## Proteomes of a panel of human acute leukemia cell lines (1 to 191 of 6510)

Whole-cell proteomes were measured for a panel of cultured human leukemia cell lines, most derived from acute myeloid leukemia. The panel spans several lineages and genetic subtypes: promyelocytic lines such as HL-60 and NB4, monocytic lines such as THP-1, U-937 and Mono-Mac-6, erythroid or megakaryoblastic lines such as HEL 92.1.7, UT-7 and SET-2, and lines carrying KMT2A rearrangements such as MOLM-13, MV-4;11 and ML-2. It also includes RS4;11, a lymphoblastic line with a KMT2A::AFF1 fusion. The lines labelled MM1 and MM6 keep the short codes used by the depositors.

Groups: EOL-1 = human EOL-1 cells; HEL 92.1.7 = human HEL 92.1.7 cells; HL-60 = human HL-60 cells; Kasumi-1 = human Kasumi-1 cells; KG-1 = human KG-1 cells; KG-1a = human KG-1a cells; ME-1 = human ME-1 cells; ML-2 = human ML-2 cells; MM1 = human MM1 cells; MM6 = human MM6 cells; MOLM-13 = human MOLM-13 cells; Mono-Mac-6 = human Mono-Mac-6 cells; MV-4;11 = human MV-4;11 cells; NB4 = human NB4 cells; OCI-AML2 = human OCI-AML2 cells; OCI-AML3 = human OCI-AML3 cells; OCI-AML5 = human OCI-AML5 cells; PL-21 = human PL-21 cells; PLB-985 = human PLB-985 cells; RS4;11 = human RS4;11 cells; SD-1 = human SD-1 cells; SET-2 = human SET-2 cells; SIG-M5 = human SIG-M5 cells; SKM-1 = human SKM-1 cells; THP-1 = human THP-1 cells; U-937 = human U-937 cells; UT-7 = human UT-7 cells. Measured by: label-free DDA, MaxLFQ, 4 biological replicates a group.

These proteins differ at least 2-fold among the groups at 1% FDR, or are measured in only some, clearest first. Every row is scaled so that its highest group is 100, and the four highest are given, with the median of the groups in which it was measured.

gene,accession,protein,levels
MPO,P05164,Myeloperoxidase,"HL-60 (100), PLB-985 (71), Kasumi-1 (68), ME-1 (55), median of 27 (<1)"
ALDH1A1,P00352,Aldehyde dehydrogenase 1A1,"SET-2 (100), UT-7 (35), HEL 92.1.7 (6), THP-1 (<1), median of 26 (<1)"
S100A9,P06702,Protein S100-A9,"Mono-Mac-6 (100), SKM-1 (85), MM6 (67), THP-1 (37), median of 26 (<1)"
S100A8,P05109,Protein S100-A8,"Mono-Mac-6 (100), SKM-1 (91), MM6 (56), THP-1 (28), median of 25 (<1)"
ANK1,P16157,Ankyrin-1,"UT-7 (100), HEL 92.1.7 (29), SET-2 (18), OCI-AML2 (<1), median of 21 (<1)"
CKB,P12277,Creatine kinase B-type,"HEL 92.1.7 (100), SET-2 (90), ME-1 (61), Kasumi-1 (57), median of 25 (<1)"
MYH10,P35580,Myosin-10,"SET-2 (100), UT-7 (91), HEL 92.1.7 (53), THP-1 (3), median of 27 (<1)"
F13A1,P00488,Coagulation factor XIII A chain,"MM1 (100), ML-2 (8), HL-60 (4), MOLM-13 (1), median of 26 (<1)"
PLS3,P13797,Plastin-3,"SD-1 (100), SKM-1 (27), HEL 92.1.7 (18), Kasumi-1 (17), median of 25 (<1)"
CKAP4,Q07065,Cytoskeleton-associated protein 4,"OCI-AML3 (100), OCI-AML2 (16), U-937 (9), SIG-M5 (9), median of 25 (<1)"
CES1,P23141,Liver carboxylesterase 1,"MM1 (100), THP-1 (73), OCI-AML3 (46), OCI-AML2 (38), median of 27 (11)"
FSCN1,Q16658,Fascin,"NB4 (100), ME-1 (61), SET-2 (51), Kasumi-1 (46), median of 27 (4)"
FN1,P02751,Fibronectin,"HL-60 (100), Kasumi-1 (38), ML-2 (7), THP-1 (7), median of 22 (<1)"
TKTL1,P51854,Transketolase-like protein 1,"THP-1 (100), ME-1 (<1), PL-21 (<1), Mono-Mac-6 (<1), median of 21 (<1)"
HLA-DRB1,P01911,"HLA class II histocompatibility antigen, DRB1 beta chain","SD-1 (100), MM1 (36), ME-1 (15), EOL-1 (10), median of 22 (<1)"
LYZ,P61626,Lysozyme C,"SIG-M5 (100), PL-21 (63), Mono-Mac-6 (51), MOLM-13 (47), median of 25 (8)"
VIM,P08670,Vimentin,"MM1 (100), RS4;11 (89), SD-1 (85), OCI-AML2 (79), median of 27 (34)"
ANPEP,P15144,Aminopeptidase N,"ME-1 (100), NB4 (78), HL-60 (68), PLB-985 (35), median of 26 (7)"
TYMP,P19971,Thymidine phosphorylase,"MM1 (100), SIG-M5 (59), OCI-AML3 (50), MOLM-13 (50), median of 27 (2)"
HLA-DRA,P01903,"HLA class II histocompatibility antigen, DR alpha chain","SD-1 (100), MM1 (43), ME-1 (24), EOL-1 (21), median of 18 (2)"
CD74,P04233,HLA class II histocompatibility antigen gamma chain,"SD-1 (100), MM1 (25), ME-1 (23), OCI-AML5 (20), median of 24 (4)"
PRTN3,P24158,Myeloblastin,"EOL-1 (100), MOLM-13 (91), PLB-985 (79), PL-21 (74), median of 23 (13)"
SAMHD1,Q9Y3Z3,Deoxynucleoside triphosphate triphosphohydrolase SAMHD1,"SKM-1 (100), EOL-1 (88), MV-4;11 (58), MM1 (58), median of 27 (13)"
CA2,P00918,Carbonic anhydrase 2,"MOLM-13 (100), OCI-AML5 (47), OCI-AML3 (46), OCI-AML2 (44), median of 24 (9)"
ITGAM,P11215,Integrin alpha-M,"SKM-1 (100), SET-2 (20), KG-1 (6), UT-7 (4), median of 22 (<1)"
PLD3,Q8IV08,5'-3' exonuclease PLD3,"ML-2 (100), OCI-AML3 (88), THP-1 (41), EOL-1 (38), median of 23 (6)"
TRIM16,O95361,Tripartite motif-containing protein 16,"EOL-1 (100), MOLM-13 (34), OCI-AML5 (34), PL-21 (8), median of 22 (<1)"
TGM2,P21980,Protein-glutamine gamma-glutamyltransferase 2,"SET-2 (100), UT-7 (89), HEL 92.1.7 (28), KG-1 (<1), median of 20 (<1)"
SULT1A3,P50224,Sulfotransferase 1A3,"HEL 92.1.7 (100), SET-2 (95), UT-7 (43), U-937 (20), median of 17 (<1)"
ANXA6,E5RK69,Annexin,"SD-1 (100), Kasumi-1 (81), U-937 (66), PLB-985 (58), median of 27 (29)"
ANXA2/ANXA2P2,P07355,Annexin A2,"Mono-Mac-6 (100), ML-2 (90), MM6 (82), MM1 (79), median of 27 (30)"
CTSG,P08311,Cathepsin G,"Mono-Mac-6 (100), PL-21 (62), MM6 (58), OCI-AML3 (45), median of 20 (8)"
MNDA,P41218,Myeloid cell nuclear differentiation antigen,"PL-21 (100), SIG-M5 (75), U-937 (49), OCI-AML3 (48), median of 23 (21)"
APOE,P02649,Apolipoprotein E,"SET-2 (100), UT-7 (38), HL-60 (38), ML-2 (27), median of 25 (3)"
PAG1,Q9NWQ8,Phosphoprotein associated with glycosphingolipid-enriched microdomains 1,"KG-1a (100), KG-1 (50), OCI-AML5 (10), MOLM-13 (7), median of 23 (3)"
AHNAK,Q09666,Neuroblast differentiation-associated protein AHNAK,"Mono-Mac-6 (100), MM1 (97), MOLM-13 (91), MM6 (79), median of 27 (28)"
ALDH2,P05091,"Aldehyde dehydrogenase, mitochondrial","MM1 (100), THP-1 (30), NB4 (12), SET-2 (7), median of 17 (2)"
LSP1,P33241,Lymphocyte-specific protein 1,"SKM-1 (100), SD-1 (68), KG-1a (64), KG-1 (54), median of 17 (8)"
ACTN1,P12814,Alpha-actinin-1,"OCI-AML3 (100), Mono-Mac-6 (82), MM6 (78), MM1 (73), median of 27 (40)"
MICAL1,Q8TDZ2,[F-actin]-monooxygenase MICAL1,"OCI-AML2 (100), THP-1 (78), OCI-AML3 (65), Mono-Mac-6 (41), median of 27 (7)"
SPTA1,P02549,"Spectrin alpha chain, erythrocytic 1","SET-2 (100), HEL 92.1.7 (76), UT-7 (29), KG-1a (<1), median of 27 (<1)"
UBASH3B,Q8TF42,Ubiquitin-associated and SH3 domain-containing protein B,"KG-1a (100), ME-1 (54), HEL 92.1.7 (31), Kasumi-1 (27), median of 25 (<1)"
NIBAN2,Q96TA1,Protein Niban 2,"SET-2 (100), UT-7 (81), SKM-1 (17), MOLM-13 (14), median of 26 (4)"
OAT,P04181,"Ornithine aminotransferase, mitochondrial","SET-2 (100), HEL 92.1.7 (55), Kasumi-1 (44), SIG-M5 (34), median of 24 (11)"
SQOR,Q9Y6N5,"Sulfide:quinone oxidoreductase, mitochondrial","U-937 (100), OCI-AML2 (93), SKM-1 (70), PL-21 (46), median of 25 (26)"
MARCKS,P29966,Myristoylated alanine-rich C-kinase substrate,"SD-1 (100), U-937 (34), Mono-Mac-6 (30), OCI-AML2 (22), median of 19 (12)"
ITGAL,P20701,Integrin alpha-L,"MOLM-13 (100), MV-4;11 (79), MM1 (72), EOL-1 (69), median of 26 (24)"
PTPN6,P29350,Tyrosine-protein phosphatase non-receptor type 6,"OCI-AML3 (100), MV-4;11 (96), MOLM-13 (93), PL-21 (88), median of 27 (51)"
STAB1,Q9NY15,Stabilin-1,"KG-1a (100), ME-1 (22), NB4 (14), KG-1 (14), median of 15 (<1)"
DPYSL2,Q16555,Dihydropyrimidinase-related protein 2,"RS4;11 (100), MOLM-13 (58), MV-4;11 (52), OCI-AML5 (43), median of 27 (18)"
CA1,P00915,Carbonic anhydrase 1,"HEL 92.1.7 (100), SET-2 (84), UT-7 (30), ME-1 (<1), median of 8 (<1)"
DBN1,Q16643,Drebrin,"RS4;11 (100), OCI-AML3 (89), UT-7 (78), HEL 92.1.7 (67), median of 26 (14)"
AK2,P54819,"Adenylate kinase 2, mitochondrial","MM1 (100), Mono-Mac-6 (66), OCI-AML3 (57), MM6 (53), median of 27 (35)"
MTSS1,O43312,Protein MTSS 1,"KG-1 (100), HEL 92.1.7 (47), SET-2 (26), KG-1a (24), median of 16 (<1)"
MVP,Q14764,Major vault protein,"MM1 (100), SD-1 (51), OCI-AML3 (29), SET-2 (25), median of 24 (3)"
IGF2BP1,Q9NZI8,Insulin-like growth factor 2 mRNA-binding protein 1,"HEL 92.1.7 (100), PLB-985 (86), NB4 (79), SIG-M5 (71), median of 27 (2)"
PDLIM1,O00151,PDZ and LIM domain protein 1,"RS4;11 (100), SD-1 (97), MOLM-13 (77), HEL 92.1.7 (66), median of 17 (44)"
EPB41L3,Q9Y2J2,Band 4.1-like protein 3,"MM1 (100), MM6 (89), Mono-Mac-6 (88), SKM-1 (83), median of 27 (7)"
PRDX2,P32119,Peroxiredoxin-2,"Mono-Mac-6 (100), MV-4;11 (90), OCI-AML5 (88), SIG-M5 (87), median of 27 (52)"
SERPINB2,P05120,Plasminogen activator inhibitor 2,"U-937 (100), PL-21 (97), MM1 (23), Mono-Mac-6 (23), median of 14 (2)"
H6PD,O95479,GDH/6PGL endoplasmic bifunctional protein,"ML-2 (100), MM1 (82), THP-1 (22), MOLM-13 (16), median of 25 (5)"
COTL1,Q14019,Coactosin-like protein,"SET-2 (100), SKM-1 (75), MM1 (66), HEL 92.1.7 (51), median of 27 (26)"
S100A6,P06703,Protein S100-A6,"SET-2 (100), UT-7 (92), THP-1 (54), Mono-Mac-6 (35), median of 27 (11)"
AKR1C1,Q04828,Aldo-keto reductase family 1 member C1,"UT-7 (100), SET-2 (81), KG-1a (4), MM1 (4), median of 20 (<1)"
EVL,Q9UI08,Ena/VASP-like protein,"KG-1a (100), RS4;11 (18), KG-1 (14), OCI-AML5 (12), median of 26 (5)"
IFI16,Q16666,Gamma-interferon-inducible protein 16,"KG-1 (100), KG-1a (97), RS4;11 (51), SD-1 (50), median of 27 (8)"
SERPINH1,P50454,Serpin H1,"SET-2 (100), THP-1 (89), Kasumi-1 (87), NB4 (75), median of 23 (34)"
S100P,P25815,Protein S100-P,"U-937 (100), MM1 (37), SKM-1 (37), OCI-AML2 (22), median of 15 (12)"
CBR1,P16152,Carbonyl reductase [NADPH] 1,"MM6 (100), Mono-Mac-6 (100), MM1 (94), MOLM-13 (65), median of 27 (26)"
PGM1,P36871,Phosphoglucomutase-1,"KG-1a (100), U-937 (78), Kasumi-1 (57), HEL 92.1.7 (55), median of 27 (29)"
ITGB2,P05107,Integrin beta-2,"Mono-Mac-6 (100), MM6 (83), MOLM-13 (67), THP-1 (61), median of 27 (28)"
NCF1/NCF1B/NCF1C,P14598,Neutrophil cytosol factor 1,"OCI-AML3 (100), SKM-1 (83), MOLM-13 (35), PL-21 (30), median of 27 (7)"
LGALS1,P09382,Galectin-1,"THP-1 (100), MOLM-13 (74), MV-4;11 (74), MM1 (69), median of 27 (38)"
ADA,P00813,Adenosine deaminase,"ME-1 (100), KG-1a (51), RS4;11 (32), SKM-1 (30), median of 27 (6)"
RNF213,Q63HN8,E3 ubiquitin-protein ligase RNF213,"SD-1 (100), KG-1 (78), KG-1a (72), Kasumi-1 (45), median of 27 (15)"
ANXA1,P04083,Annexin A1,"KG-1a (100), UT-7 (65), PLB-985 (54), KG-1 (50), median of 27 (17)"
MRC2,Q9UBG0,C-type mannose receptor 2,"OCI-AML3 (100), MM1 (33), ME-1 (27), MV-4;11 (25), median of 22 (10)"
CD44,P16070,CD44 antigen,"ME-1 (100), KG-1a (61), KG-1 (52), OCI-AML5 (52), median of 26 (19)"
HIP1,O00291,Huntingtin-interacting protein 1,"Mono-Mac-6 (100), MM6 (97), OCI-AML3 (75), MOLM-13 (63), median of 27 (5)"
HSPB1,P04792,Heat shock protein beta-1,"RS4;11 (100), OCI-AML5 (91), THP-1 (81), MM1 (57), median of 27 (23)"
ELANE,P08246,Neutrophil elastase,"Mono-Mac-6 (100), PL-21 (81), MOLM-13 (77), MM1 (49), median of 18 (21)"
ASS1,P00966,Argininosuccinate synthase,"RS4;11 (100), NB4 (96), MOLM-13 (88), THP-1 (63), median of 23 (14)"
MYL4,P12829,Myosin light chain 4,"HEL 92.1.7 (100), UT-7 (84), SET-2 (61), MV-4;11 (<1), median of 12 (<1)"
SAMSN1,Q9NSI8,SAM domain-containing protein SAMSN-1,"KG-1a (100), HEL 92.1.7 (98), SET-2 (86), KG-1 (69), median of 26 (7)"
S100A11,P31949,Protein S100-A11,"THP-1 (100), U-937 (96), SKM-1 (91), OCI-AML2 (91), median of 27 (45)"
H1-0,P07305,Histone H1.0,"HEL 92.1.7 (100), SET-2 (81), THP-1 (24), SKM-1 (20), median of 16 (4)"
PHGDH,O43175,D-3-phosphoglycerate dehydrogenase,"THP-1 (100), HL-60 (98), RS4;11 (86), PLB-985 (79), median of 27 (40)"
VAT1L,Q9HCJ6,Synaptic vesicle membrane protein VAT-1 homolog-like,"ML-2 (100), RS4;11 (98), OCI-AML2 (61), MOLM-13 (9), median of 11 (4)"
CTNNA1,P35221,Catenin alpha-1,"UT-7 (100), SET-2 (74), OCI-AML5 (50), SKM-1 (44), median of 26 (14)"
VAT1,Q99536,Synaptic vesicle membrane protein VAT-1 homolog,"MM1 (100), HL-60 (80), U-937 (80), Mono-Mac-6 (80), median of 27 (37)"
DPYSL3,Q14195,Dihydropyrimidinase-related protein 3,"OCI-AML5 (100), SKM-1 (87), RS4;11 (68), MOLM-13 (42), median of 27 (14)"
AKR1B1,P15121,Aldo-keto reductase family 1 member B1,"RS4;11 (100), OCI-AML5 (44), THP-1 (42), KG-1 (40), median of 26 (29)"
TUBB6,Q9BUF5,Tubulin beta-6 chain,"THP-1 (100), SIG-M5 (74), Kasumi-1 (61), Mono-Mac-6 (56), median of 26 (20)"
IFI30,P13284,Gamma-interferon-inducible lysosomal thiol reductase,"MM1 (100), SD-1 (73), U-937 (55), RS4;11 (19), median of 19 (11)"
SPTBN1,Q01082,"Spectrin beta chain, non-erythrocytic 1","SD-1 (100), KG-1a (83), Kasumi-1 (81), RS4;11 (76), median of 27 (39)"
NDRG1,Q92597,Protein NDRG1,"MOLM-13 (100), OCI-AML3 (52), OCI-AML2 (39), MM1 (33), median of 26 (11)"
DHRS9,Q9BPW9,Dehydrogenase/reductase SDR family member 9,"OCI-AML3 (100), THP-1 (65), MOLM-13 (19), OCI-AML5 (10), median of 20 (2)"
PSAT1,Q9Y617,Phosphoserine aminotransferase,"MV-4;11 (100), MOLM-13 (94), SIG-M5 (91), U-937 (63), median of 27 (34)"
TMT1B,Q6UX53,Thiol S-methyltransferase TMT1B,"MOLM-13 (100), OCI-AML5 (25), MM1 (23), Mono-Mac-6 (12), median of 16 (7)"
FLT3,P36888,Receptor-type tyrosine-protein kinase FLT3,"MM6 (100), Mono-Mac-6 (88), MM1 (22), RS4;11 (5), median of 14 (2)"
PDK1,Q15118,"[Pyruvate dehydrogenase (acetyl-transferring)] kinase isozyme 1, mitochondrial","U-937 (100), ME-1 (57), HL-60 (29), HEL 92.1.7 (19), median of 25 (6)"
EPB41L2,O43491,Band 4.1-like protein 2,"SET-2 (100), UT-7 (95), SKM-1 (59), KG-1a (54), median of 27 (30)"
ARHGAP45,Q92619,Rho GTPase-activating protein 45,"MOLM-13 (100), OCI-AML3 (97), EOL-1 (94), OCI-AML5 (88), median of 27 (47)"
ACTL8,Q9H568,Actin-like protein 8,"PLB-985 (100), HL-60 (42), UT-7 (<1), U-937 (<1), median of 18 (<1)"
LRPAP1,P30533,Alpha-2-macroglobulin receptor-associated protein,"U-937 (100), MM6 (57), Mono-Mac-6 (49), SKM-1 (33), median of 27 (19)"
LMNA,P02545,Prelamin-A/C,"UT-7 (100), HEL 92.1.7 (79), OCI-AML3 (65), PLB-985 (64), median of 27 (43)"
SERPINB6,P35237,Serpin B6,"SET-2 (100), ME-1 (85), Kasumi-1 (44), OCI-AML5 (43), median of 25 (23)"
ITGB3,P05106,Integrin beta-3,"HEL 92.1.7 (100), KG-1a (13), SET-2 (10), SD-1 (4), median of 14 (<1)"
CDKN2A/CDKN2B,P42771,Cyclin-dependent kinase inhibitor 2A,"Mono-Mac-6 (100), MM6 (88), MM1 (68), ME-1 (6), median of 8 (6)"
IQGAP2,Q13576,Ras GTPase-activating-like protein IQGAP2,"KG-1 (100), KG-1a (80), ME-1 (73), NB4 (51), median of 27 (21)"
RCSD1,Q6JBY9,CapZ-interacting protein,"RS4;11 (100), OCI-AML2 (83), PL-21 (67), MM1 (58), median of 25 (40)"
SPTAN1,Q13813,"Spectrin alpha chain, non-erythrocytic 1","SD-1 (100), RS4;11 (87), Kasumi-1 (82), KG-1a (82), median of 27 (38)"
VAMP8,Q9BV40,Vesicle-associated membrane protein 8,"MM1 (100), Mono-Mac-6 (82), SKM-1 (73), ML-2 (69), median of 27 (44)"
HLA-A,P04439,"HLA class I histocompatibility antigen, A alpha chain","SKM-1 (100), SD-1 (90), OCI-AML2 (88), MM1 (65), median of 27 (33)"
PYGL,P06737,"Glycogen phosphorylase, liver form","OCI-AML2 (100), OCI-AML3 (82), MOLM-13 (72), OCI-AML5 (70), median of 27 (38)"
PLCG2,P16885,"1-phosphatidylinositol 4,5-bisphosphate phosphodiesterase gamma-2","SD-1 (100), SKM-1 (75), OCI-AML2 (68), THP-1 (56), median of 27 (35)"
CYBB,P04839,NADPH oxidase 2,"OCI-AML3 (100), MM1 (80), SIG-M5 (78), PL-21 (68), median of 18 (19)"
ITGA2B,P08514,Integrin alpha-IIb,"KG-1a (100), UT-7 (80), HEL 92.1.7 (75), SET-2 (57), median of 10 (15)"
CMPK2,Q5EBM0,"UMP-CMP kinase 2, mitochondrial","KG-1 (100), KG-1a (83), HEL 92.1.7 (40), SET-2 (23), median of 22 (3)"
ARHGAP25,P42331,Rho GTPase-activating protein 25,"KG-1a (100), KG-1 (45), HEL 92.1.7 (38), ME-1 (31), median of 27 (14)"
SRGN,P10124,Serglycin,"MM1 (100), Mono-Mac-6 (53), OCI-AML2 (49), MM6 (31), median of 22 (17)"
PPP1R27,Q86WC6,Protein phosphatase 1 regulatory subunit 27,"THP-1 (100), MM6 (90), Mono-Mac-6 (75), ML-2 (64), median of 15 (27)"
GSTM3,P21266,Glutathione S-transferase Mu 3,"Kasumi-1 (100), THP-1 (49), HEL 92.1.7 (45), SKM-1 (26), median of 17 (10)"
GBP1,P32455,Guanylate-binding protein 1,"SET-2 (100), KG-1a (62), RS4;11 (58), EOL-1 (27), median of 25 (3)"
DOK3,Q7L591,Docking protein 3,"RS4;11 (100), PLB-985 (79), MOLM-13 (72), OCI-AML5 (49), median of 26 (31)"
ICAM1,P05362,Intercellular adhesion molecule 1,"SD-1 (100), NB4 (39), U-937 (22), KG-1 (16), median of 22 (5)"
PIR,O00625,Pirin,"SET-2 (100), U-937 (32), SKM-1 (22), RS4;11 (17), median of 22 (6)"
GSN,P06396,Gelsolin,"NB4 (100), Kasumi-1 (69), ML-2 (58), OCI-AML5 (51), median of 27 (14)"
FLOT1,O75955,Flotillin-1,"UT-7 (100), HEL 92.1.7 (85), SET-2 (66), Mono-Mac-6 (54), median of 26 (27)"
TDRD7,Q8NHU6,Tudor domain-containing protein 7,"ML-2 (100), MM1 (85), THP-1 (45), OCI-AML3 (43), median of 26 (10)"
CRIP1,P50238,Cysteine-rich protein 1,"RS4;11 (100), THP-1 (99), MM1 (70), MV-4;11 (31), median of 22 (10)"
BLVRA,P53004,Biliverdin reductase A,"SD-1 (100), MM1 (85), SET-2 (79), UT-7 (67), median of 24 (29)"
SORL1,Q92673,Sortilin-related receptor,"HL-60 (100), OCI-AML5 (67), U-937 (63), PLB-985 (53), median of 26 (7)"
CAPN2,P17655,Calpain-2 catalytic subunit,"OCI-AML2 (100), MV-4;11 (43), U-937 (37), THP-1 (34), median of 27 (11)"
PRSS57,Q6UWY2,Serine protease 57,"EOL-1 (100), MOLM-13 (64), MM1 (32), Kasumi-1 (28), median of 20 (10)"
EHD4,Q9H223,EH domain-containing protein 4,"SD-1 (100), MM1 (30), THP-1 (28), U-937 (27), median of 26 (13)"
DENND4C,Q5VZ89,DENN domain-containing protein 4C,"UT-7 (100), NB4 (19), HEL 92.1.7 (13), SD-1 (12), median of 25 (6)"
GAA,P10253,Lysosomal alpha-glucosidase,"Kasumi-1 (100), OCI-AML3 (77), MM1 (70), THP-1 (50), median of 27 (17)"
PRG2,P13727,Bone marrow proteoglycan,"NB4 (100), HL-60 (23), MOLM-13 (13), UT-7 (9), median of 10 (5)"
IGF2R,P11717,Cation-independent mannose-6-phosphate receptor,"THP-1 (100), MM6 (67), MOLM-13 (61), EOL-1 (60), median of 27 (37)"
HLA-B,P01889,"HLA class I histocompatibility antigen, B alpha chain","SD-1 (100), SET-2 (99), HL-60 (64), SKM-1 (54), median of 26 (34)"
FAM107B,Q9H098,Protein FAM107B,"OCI-AML5 (100), MM1 (88), OCI-AML2 (64), Mono-Mac-6 (63), median of 25 (40)"
PRKCD,Q05655,Protein kinase C delta type,"THP-1 (100), SKM-1 (98), OCI-AML3 (81), OCI-AML2 (68), median of 27 (45)"
IGF2BP2,Q9Y6M1,Insulin-like growth factor 2 mRNA-binding protein 2,"MM1 (100), Kasumi-1 (90), THP-1 (84), ME-1 (82), median of 22 (48)"
NAPRT,Q6XQN6,Nicotinate phosphoribosyltransferase,"OCI-AML2 (100), OCI-AML5 (81), SIG-M5 (77), ML-2 (72), median of 26 (34)"
BCAT1,P54687,"Branched-chain-amino-acid aminotransferase, cytosolic","RS4;11 (100), ME-1 (44), HL-60 (30), KG-1a (30), median of 26 (17)"
SNCA,P37840,Alpha-synuclein,"HEL 92.1.7 (100), OCI-AML2 (96), SET-2 (54), RS4;11 (37), median of 14 (12)"
SATB1,Q01826,DNA-binding protein SATB1,"OCI-AML3 (100), MM6 (90), MV-4;11 (71), THP-1 (69), median of 26 (24)"
STING1,Q86WV6,Stimulator of interferon genes protein,"OCI-AML5 (100), ML-2 (65), MOLM-13 (65), MM1 (56), median of 27 (19)"
ANXA5,P08758,Annexin A5,"Mono-Mac-6 (100), SKM-1 (88), SET-2 (86), THP-1 (85), median of 27 (38)"
STOM,P27105,Stomatin,"OCI-AML5 (100), HL-60 (90), KG-1a (80), Kasumi-1 (75), median of 27 (17)"
FNBP1,Q96RU3,Formin-binding protein 1,"SD-1 (100), EOL-1 (53), KG-1 (53), OCI-AML3 (46), median of 27 (25)"
ADD2,P35612,Beta-adducin,"UT-7 (100), MV-4;11 (98), SET-2 (82), OCI-AML5 (28), median of 20 (5)"
SH3KBP1,Q96B97,SH3 domain-containing kinase-binding protein 1,"OCI-AML2 (100), SIG-M5 (99), MM1 (80), MV-4;11 (77), median of 27 (54)"
MACROD1,Q9BQ69,ADP-ribose glycohydrolase MACROD1,"KG-1a (100), HL-60 (92), ME-1 (79), PLB-985 (49), median of 24 (12)"
S100A4,P26447,Protein S100-A4,"SET-2 (100), UT-7 (69), SKM-1 (60), ME-1 (56), median of 26 (32)"
NCAM1,P13591,Neural cell adhesion molecule 1,"OCI-AML3 (100), OCI-AML2 (94), KG-1a (78), OCI-AML5 (34), median of 16 (5)"
TBC1D4,O60343,TBC1 domain family member 4,"KG-1 (100), SET-2 (68), KG-1a (64), Kasumi-1 (55), median of 26 (20)"
CCDC88B,A6NC98,Coiled-coil domain-containing protein 88B,"SKM-1 (100), SD-1 (77), OCI-AML2 (28), PLB-985 (27), median of 25 (7)"
PLEK,P08567,Pleckstrin,"HEL 92.1.7 (100), U-937 (90), PLB-985 (52), MV-4;11 (51), median of 27 (34)"
MYO1C,O00159,Unconventional myosin-Ic,"SD-1 (100), HEL 92.1.7 (43), MV-4;11 (43), OCI-AML3 (41), median of 23 (10)"
ITGA5,P08648,Integrin alpha-5,"Kasumi-1 (100), OCI-AML3 (93), THP-1 (80), MOLM-13 (70), median of 27 (34)"
CTNND1,O60716,Catenin delta-1,"SET-2 (100), UT-7 (85), KG-1a (63), OCI-AML3 (43), median of 24 (13)"
FECH,P22830,"Ferrochelatase, mitochondrial","SET-2 (100), HEL 92.1.7 (54), ME-1 (35), KG-1a (31), median of 27 (12)"
BLVRB,P30043,Flavin reductase (NADPH),"SET-2 (100), UT-7 (70), HEL 92.1.7 (51), MM1 (18), median of 27 (7)"
TUBB4A,P04350,Tubulin beta-4A chain,"SIG-M5 (100), THP-1 (79), MM1 (66), MM6 (41), median of 24 (15)"
MYO1F,O00160,Unconventional myosin-If,"SKM-1 (100), THP-1 (75), MM1 (74), MV-4;11 (73), median of 27 (50)"
SLC27A2,O14975,Long-chain fatty acid transport protein 2,"KG-1a (100), ME-1 (57), ML-2 (29), HL-60 (29), median of 27 (13)"
GOT1,P17174,"Aspartate aminotransferase, cytoplasmic","SD-1 (100), SKM-1 (99), RS4;11 (84), PLB-985 (75), median of 27 (44)"
AK1,P00568,Adenylate kinase isoenzyme 1,"SKM-1 (100), OCI-AML3 (87), MM6 (87), Mono-Mac-6 (75), median of 18 (20)"
DGLUCY,Q7Z3D6,"D-glutamate cyclase, mitochondrial","ME-1 (100), HL-60 (75), Kasumi-1 (44), THP-1 (36), median of 25 (14)"
ASNS,P08243,Asparagine synthetase [glutamine-hydrolyzing],"HL-60 (100), SKM-1 (99), MOLM-13 (92), MV-4;11 (91), median of 27 (31)"
IVD,P26440,"Isovaleryl-CoA dehydrogenase, mitochondrial","ME-1 (100), ML-2 (66), SET-2 (61), MM1 (48), median of 27 (34)"
PLS1,Q14651,Plastin-1,"HEL 92.1.7 (100), PL-21 (89), SKM-1 (42), SET-2 (34), median of 25 (7)"
MYO18A,Q92614,Unconventional myosin-XVIIIa,"ME-1 (100), Kasumi-1 (84), RS4;11 (81), THP-1 (73), median of 27 (28)"
LACTB2,Q53H82,Endoribonuclease LACTB2,"MOLM-13 (100), MM1 (89), ML-2 (52), U-937 (50), median of 26 (32)"
TLR2,O60603,Toll-like receptor 2,"MM1 (100), Mono-Mac-6 (72), MM6 (62), EOL-1 (50), median of 21 (19)"
NCF2,P19878,Neutrophil cytosol factor 2,"OCI-AML5 (100), SD-1 (45), SKM-1 (37), OCI-AML2 (22), median of 19 (9)"
HDHD5,Q9BXW7,Haloacid dehalogenase-like hydrolase domain-containing 5,"HL-60 (100), OCI-AML2 (61), MOLM-13 (57), PL-21 (55), median of 27 (35)"
PLOD3,O60568,Multifunctional procollagen lysine hydroxylase and glycosyltransferase LH3,"HL-60 (100), U-937 (73), UT-7 (54), Mono-Mac-6 (49), median of 27 (27)"
ACSS1,Q9NUB1,"Acetyl-coenzyme A synthetase 2-like, mitochondrial","ME-1 (100), Kasumi-1 (33), SIG-M5 (33), U-937 (24), median of 24 (12)"
TBXAS1,P24557,Thromboxane-A synthase,"HL-60 (100), ME-1 (65), MM1 (59), PLB-985 (49), median of 26 (12)"
IRS2,Q9Y4H2,Insulin receptor substrate 2,"PL-21 (100), SIG-M5 (39), OCI-AML3 (31), NB4 (27), median of 21 (15)"
PARVB,Q9HBI1,Beta-parvin,"SET-2 (100), HEL 92.1.7 (81), SD-1 (51), UT-7 (38), median of 23 (12)"
RFTN1,Q14699,Raftlin,"SD-1 (100), KG-1 (43), KG-1a (41), ME-1 (30), median of 25 (12)"
GOLGA8R,I6L899,Golgin subfamily A member 8R,"KG-1a (100), KG-1 (69), U-937 (68), OCI-AML2 (57), median of 24 (24)"
PECAM1,P16284,Platelet endothelial cell adhesion molecule,"MM1 (100), THP-1 (71), Mono-Mac-6 (67), SET-2 (60), median of 27 (24)"
DOCK8,Q8NF50,Dedicator of cytokinesis protein 8,"MOLM-13 (100), THP-1 (92), ML-2 (81), MM1 (81), median of 27 (62)"
CAMK2D,Q13557,Calcium/calmodulin-dependent protein kinase type II subunit delta,"RS4;11 (100), OCI-AML3 (76), SIG-M5 (73), SD-1 (30), median of 26 (13)"
ANXA3,P12429,Annexin A3,"SKM-1 (100), HEL 92.1.7 (57), SET-2 (18), KG-1a (4), median of 14 (<1)"
CPD,O75976,Carboxypeptidase D,"EOL-1 (100), MOLM-13 (90), ML-2 (84), PL-21 (67), median of 27 (40)"

Several proteins peak in the line whose lineage they mark. Myeloperoxidase is highest in the promyelocytic line HL-60, the S100A8/S100A9 calprotectin pair in the monocytic Mono-Mac-6, and erythroid ankyrin-1 in UT-7. Class II HLA chains and CD74 peak together in SD-1, consistent with antigen-presentation machinery being expressed in that line. The four replicates of each line are repeat cultures of that one line, not samples from separate individuals.